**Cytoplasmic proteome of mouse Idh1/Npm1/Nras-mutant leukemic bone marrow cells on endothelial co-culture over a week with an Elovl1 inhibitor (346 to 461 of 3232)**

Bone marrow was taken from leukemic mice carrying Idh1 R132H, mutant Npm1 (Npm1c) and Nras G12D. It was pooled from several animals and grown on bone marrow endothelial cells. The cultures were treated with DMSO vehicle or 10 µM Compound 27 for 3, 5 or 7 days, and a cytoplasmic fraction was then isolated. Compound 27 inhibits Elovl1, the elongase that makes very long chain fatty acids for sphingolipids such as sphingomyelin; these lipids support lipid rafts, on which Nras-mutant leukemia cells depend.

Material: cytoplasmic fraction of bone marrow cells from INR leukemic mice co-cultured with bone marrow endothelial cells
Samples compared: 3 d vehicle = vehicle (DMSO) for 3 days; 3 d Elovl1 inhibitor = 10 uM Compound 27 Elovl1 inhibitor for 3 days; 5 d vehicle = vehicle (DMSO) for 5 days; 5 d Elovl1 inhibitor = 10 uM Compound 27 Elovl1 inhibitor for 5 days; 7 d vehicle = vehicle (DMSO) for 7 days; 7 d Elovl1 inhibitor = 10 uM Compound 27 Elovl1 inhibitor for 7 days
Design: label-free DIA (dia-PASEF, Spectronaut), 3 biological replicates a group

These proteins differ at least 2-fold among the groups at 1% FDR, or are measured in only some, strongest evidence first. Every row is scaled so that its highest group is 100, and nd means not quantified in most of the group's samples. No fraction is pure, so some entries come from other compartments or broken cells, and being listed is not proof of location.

| Gene name | Protein name | 3 d vehicle | 3 d Elovl1 inhibitor | 5 d vehicle | 5 d Elovl1 inhibitor | 7 d vehicle | 7 d Elovl1 inhibitor |
| --- | --- | --- | --- | --- | --- | --- | --- |
| Bysl | Bystin | 94 | 100 | 66 | 55 | 45 | 28 |
| Pold1 | DNA polymerase delta catalytic subunit | 100 | 74 | 68 | 38 | 50 | 27 |
| Znf219 | Zinc finger protein 219 | 100 | 80 | 43 | 41 | 31 | 15 |
| Mcm7 | DNA replication licensing factor MCM7 | 100 | 84 | 73 | 49 | 44 | 26 |
| Aen | Apoptosis-enhancing nuclease | 86 | 100 | 64 | 34 | 43 | 18 |
| Jun | Transcription factor Jun | 94 | 100 | 26 | 59 | 14 | 28 |
| Ccnb2 | G2/mitotic-specific cyclin-B2 | 90 | 100 | 52 | 45 | 35 | 20 |
| Smarcd1 | SWI/SNF-related matrix-associated actin-dependent regulator of chromatin subfamily D member 1 | 100 | 90 | 31 | 32 | 21 | 19 |
| Dmxl2 | DmX-like protein 2 | 28 | 25 | 60 | 56 | 100 | 65 |
| Chaf1a | Chromatin assembly factor 1 subunit A | 100 | 62 | 54 | 30 | 30 | 19 |
| Anpep | Aminopeptidase N | 18 | 40 | 17 | 57 | 18 | 100 |
| Icam1 | Intercellular adhesion molecule 1 | 21 | 36 | 35 | 100 | 58 | 89 |
| Rnh1 | Ribonuclease inhibitor | 26 | 31 | 42 | 62 | 76 | 100 |
| Usp11 | Ubiquitin carboxyl-terminal hydrolase 11 | 100 | 70 | 69 | 35 | 27 | 17 |
| Ppat | Amidophosphoribosyltransferase | 100 | 85 | 76 | 55 | 50 | 29 |
| Tfdp1 | Transcription factor Dp-1 | 100 | 97 | 47 | 43 | 27 | 20 |
| Rbm5 | RNA-binding protein 5 | 100 | 91 | 65 | 56 | 33 | 23 |
| Pola2 | DNA polymerase alpha subunit B | 100 | 77 | 63 | 40 | 41 | 25 |
| Gins4 | DNA replication complex GINS protein SLD5 | 100 | 75 | 68 | 46 | 43 | 25 |
| Psip1 | PC4 and SFRS1-interacting protein | 100 | 91 | 51 | 31 | 25 | 22 |
| Fnip2 | Folliculin-interacting protein 2 | 18 | 34 | 26 | 75 | 52 | 100 |
| Ccdc12 | Coiled-coil domain-containing protein 12 | 100 | 80 | 67 | 53 | 41 | 27 |
| Rbm15 | RNA-binding protein 15 | 100 | 93 | 34 | 37 | 25 | 18 |
| Tcf12 | Transcription factor 12 | 100 | 88 | 46 | 48 | 21 | 21 |
| Slc7a1 | High affinity cationic amino acid transporter 1 | 100 | 80 | 47 | 50 | 29 | 18 |
| Lyar | Cell growth-regulating nucleolar protein | 100 | 88 | 56 | 41 | 34 | 19 |
| Chaf1b | Chromatin assembly factor 1 subunit B | 100 | 61 | 53 | 31 | 26 | 17 |
| Vwa5a | von Willebrand factor A domain-containing protein 5A | 27 | 29 | 45 | 63 | 81 | 100 |
| Ptpro | Receptor-type tyrosine-protein phosphatase O | 16 | 21 | 42 | 86 | 82 | 100 |
| Ctbs | Di-N-acetylchitobiase | 23 | 32 | 58 | 71 | 100 | 99 |
| Naip2 | Baculoviral IAP repeat-containing protein 1b | 28 | 28 | 46 | 76 | 86 | 100 |
| Selplg | P-selectin glycoprotein ligand 1 | 20 | 14 | 40 | 18 | 100 | 100 |
| Rnf220 | E3 ubiquitin-protein ligase Rnf220 | 100 | 70 | 51 | 32 | 33 | 25 |
| Aldoc | Fructose-bisphosphate aldolase C | 26 | 26 | 61 | 56 | 100 | 67 |
| Papss2 | Bifunctional 3'-phosphoadenosine 5'-phosphosulfate synthase 2 | 25 | 25 | 56 | 65 | 100 | 88 |
| Pdlim5 | PDZ and LIM domain protein 5 | 27 | 26 | 42 | 63 | 77 | 100 |
| Sorl1 | Sortilin-related receptor | 24 | 36 | 55 | 53 | 100 | 60 |
| Arglu1 | Arginine and glutamate-rich protein 1 | 100 | 99 | 80 | 71 | 40 | 28 |
| Rfc2 | Replication factor C subunit 2 | 100 | 78 | 76 | 44 | 46 | 28 |
| Rnf2 | E3 ubiquitin-protein ligase RING2 | 100 | 88 | 53 | 42 | 29 | 23 |
| Mre11 | Double-strand break repair protein MRE11 | 100 | 78 | 48 | 39 | 29 | 22 |
| Stard5 | StAR-related lipid transfer protein 5 | 28 | 26 | 37 | 52 | 53 | 100 |
| Smarcd2 | SWI/SNF-related matrix-associated actin-dependent regulator of chromatin subfamily D member 2 | 100 | 90 | 27 | 32 | 17 | 20 |
| Puf60 | Poly(U)-binding-splicing factor PUF60 | 100 | 86 | 77 | 54 | 44 | 26 |
| Nfatc2ip | NFATC2-interacting protein | 100 | 77 | 76 | 45 | 52 | 26 |
| Ncaph | Condensin complex subunit 2 | 100 | 82 | 71 | 54 | 38 | 25 |
| Tcf4 | Transcription factor 4 | 100 | 78 | 41 | 38 | 27 | 20 |
| Ccnq | Cyclin-Q | 13 | 21 | 20 | 32 | 49 | 100 |
| Mmp8 | Neutrophil collagenase | 23 | 17 | 62 | 47 | 100 | 52 |
| Nacc1 | Nucleus accumbens-associated protein 1 | 100 | 76 | 55 | 40 | 32 | 27 |
| Lamp2 | Lysosome-associated membrane glycoprotein 2 | 20 | 29 | 36 | 69 | 65 | 100 |
| Phf11 | PHD finger protein 11 | 28 | 52 | 24 | 100 | 30 | 97 |
| Diaph2 | Protein diaphanous homolog 2 | 26 | 29 | 49 | 84 | 96 | 100 |
| Fbxo5 | F-box only protein 5 | 100 | 76 | 27 | 35 | 20 | 18 |
| Firrm | FIGNL1-interacting regulator of recombination and mitosis | 99 | 100 | 51 | 51 | 30 | 11 |
| Gstm1 | Glutathione S-transferase Mu 1 | 35 | 27 | 75 | 50 | 100 | 67 |
| Trex1 | Three-prime repair exonuclease 1 | 23 | 26 | 30 | 60 | 55 | 100 |
| Znhit6 | Box C/D snoRNA protein 1 | 100 | 100 | 56 | 52 | 34 | 20 |
| Pole4 | DNA polymerase epsilon subunit 4 | 100 | 83 | 61 | 41 | 25 | 20 |
| Pygl | Glycogen phosphorylase, liver form | 31 | 30 | 62 | 58 | 100 | 84 |
| Loxl2 | Lysyl oxidase homolog 2 | 18 | 43 | 32 | 72 | 34 | 100 |
| Chd7 | Chromodomain-helicase-DNA-binding protein 7 | 100 | 83 | 47 | 50 | 24 | 24 |
| Pik3cb | Phosphatidylinositol 4,5-bisphosphate 3-kinase catalytic subunit beta isoform | 27 | 30 | 38 | 59 | 60 | 100 |
| Nes | Nestin | 76 | 100 | 17 | 31 | 15 | 26 |
| Msh2 | DNA mismatch repair protein Msh2 | 100 | 81 | 80 | 42 | 53 | 28 |
| Usp48 | Ubiquitin carboxyl-terminal hydrolase 48 | 100 | 85 | 27 | 38 | 20 | 21 |
| Gpsm3 | G-protein-signaling modulator 3 | 22 | 19 | 30 | 50 | 54 | 100 |
| Tlr13 | Toll-like receptor 13 | 14 | 19 | 24 | 47 | 73 | 100 |
| Rfc3 | Replication factor C subunit 3 | 100 | 88 | 75 | 46 | 45 | 27 |
| Rnaseh2a | Ribonuclease H2 subunit A | 100 | 63 | 68 | 35 | 50 | 24 |
| Tfrc | Transferrin receptor protein 1 | 43 | 100 | 33 | 65 | 21 | 27 |
| Casp6 | Caspase-6 | 31 | 26 | 54 | 51 | 100 | 72 |
| Asf1b | Histone chaperone ASF1B | 88 | 100 | 54 | 59 | 35 | 14 |
| Fam117a | Protein FAM117A | 100 | 82 | 49 | 40 | 29 | 22 |
| Ube2s | Ubiquitin-conjugating enzyme E2 S | 100 | 100 | 41 | 50 | 25 | 21 |
| Ccdc85c | Coiled-coil domain-containing protein 85C | 100 | 88 | 59 | 40 | 47 | 21 |
| Cotl1 | Coactosin-like protein | 30 | 28 | 44 | 60 | 81 | 100 |
| Gabpa | GA-binding protein alpha chain | 100 | 82 | 68 | 49 | 43 | 29 |
| Blvra | Biliverdin reductase A | 28 | 31 | 37 | 62 | 68 | 100 |
| Max | Protein max | 82 | 100 | 33 | 49 | 19 | 26 |
| Fbxo28 | F-box only protein 28 | 91 | 100 | 49 | 54 | 34 | 20 |
| Ezh2 | Histone-lysine N-methyltransferase EZH2 | 96 | 100 | 50 | 39 | 27 | 20 |
| Morf4l2 | Mortality factor 4-like protein 2 | 72 | 100 | 40 | 47 | 32 | 25 |
| Aatf | Protein AATF | 97 | 100 | 48 | 39 | 30 | 24 |
| Pds5b | Sister chromatid cohesion protein PDS5 homolog B | 100 | 76 | 49 | 34 | 29 | 23 |
| Atp6v1b2 | V-type proton ATPase subunit B, brain isoform | 33 | 30 | 52 | 65 | 84 | 100 |
| Ctsd | Cathepsin D | 22 | 35 | 34 | 65 | 50 | 100 |
| Ndrg1 | Protein NDRG1 | 28 | 31 | 58 | 60 | 100 | 76 |
| Mcl1 | Induced myeloid leukemia cell differentiation protein Mcl-1 homolog | 21 | 35 | 33 | 76 | 66 | 100 |
| Atad5 | ATPase family AAA domain-containing protein 5 | 98 | 100 | 60 | 33 | 25 | 20 |
| Ndc80 | Kinetochore protein NDC80 homolog | 100 | 94 | 53 | 51 | 30 | 22 |
| Cyth4 | Cytohesin-4 | 28 | 37 | 35 | 82 | 69 | 100 |
| Ccnb1 | G2/mitotic-specific cyclin-B1 | 94 | 100 | 46 | 47 | 30 | 22 |
| Qsox1 | Sulfhydryl oxidase 1 | 27 | 39 | 51 | 76 | 100 | 49 |
| Hdac2 | Histone deacetylase 2 | 100 | 100 | 67 | 47 | 42 | 26 |
| U2surp | U2 snRNP-associated SURP motif-containing protein | 100 | 80 | 68 | 51 | 42 | 24 |
| Aifm2 | Ferroptosis suppressor protein 1 | 25 | 36 | 34 | 56 | 81 | 100 |
| Rbm39 | RNA-binding protein 39 | 96 | 100 | 70 | 58 | 39 | 28 |
| P2rx4 | P2X purinoceptor 4 | 14 | 32 | 15 | 47 | 32 | 100 |
| Naaa | N-acylethanolamine-hydrolyzing acid amidase | 23 | 28 | 34 | 44 | 100 | 79 |
| Cdc42 | Cell division control protein 42 homolog | 31 | 31 | 43 | 54 | 75 | 100 |
| Pbx1 | Pre-B-cell leukemia transcription factor 1 | 65 | 100 | 16 | 50 | nd | 12 |
| Enkd1 | Enkurin domain-containing protein 1 | 100 | 98 | 46 | 43 | 25 | 19 |
| Pds5a | Sister chromatid cohesion protein PDS5 homolog A | 100 | 91 | 55 | 40 | 38 | 24 |
| Atp6v1a | V-type proton ATPase catalytic subunit A | 32 | 31 | 50 | 67 | 84 | 100 |
| Tjp3 | Tight junction protein ZO-3 | 100 | 62 | 79 | 37 | 43 | 23 |
| Pram1 | PML-RARA-regulated adapter molecule 1 | 19 | 32 | 51 | 68 | 83 | 100 |
| Gstm4 | Glutathione S-transferase Mu 4 | 37 | 26 | 76 | 38 | 100 | 48 |
| Pgd | 6-phosphogluconate dehydrogenase, decarboxylating | 30 | 32 | 50 | 65 | 94 | 100 |
| Pla2g15 | Lysosomal phospholipase A and acyltransferase | 23 | 33 | 48 | 74 | 73 | 100 |
| Thap12 | 52 kDa repressor of the inhibitor of the protein kinase | 100 | 92 | 53 | 43 | 32 | 20 |
| Idh1 | Isocitrate dehydrogenase [NADP] cytoplasmic | 39 | 30 | 69 | 56 | 100 | 85 |
| Gins2 | DNA replication complex GINS protein PSF2 | 100 | 66 | 68 | 41 | 37 | 24 |
| F11r | Junctional adhesion molecule A | 24 | 49 | 22 | 79 | 29 | 100 |
| Gm2a | Ganglioside GM2 activator | 17 | 21 | 63 | 59 | 91 | 100 |
| Ngdn | Neuroguidin | 100 | 99 | 46 | 35 | 33 | 26 |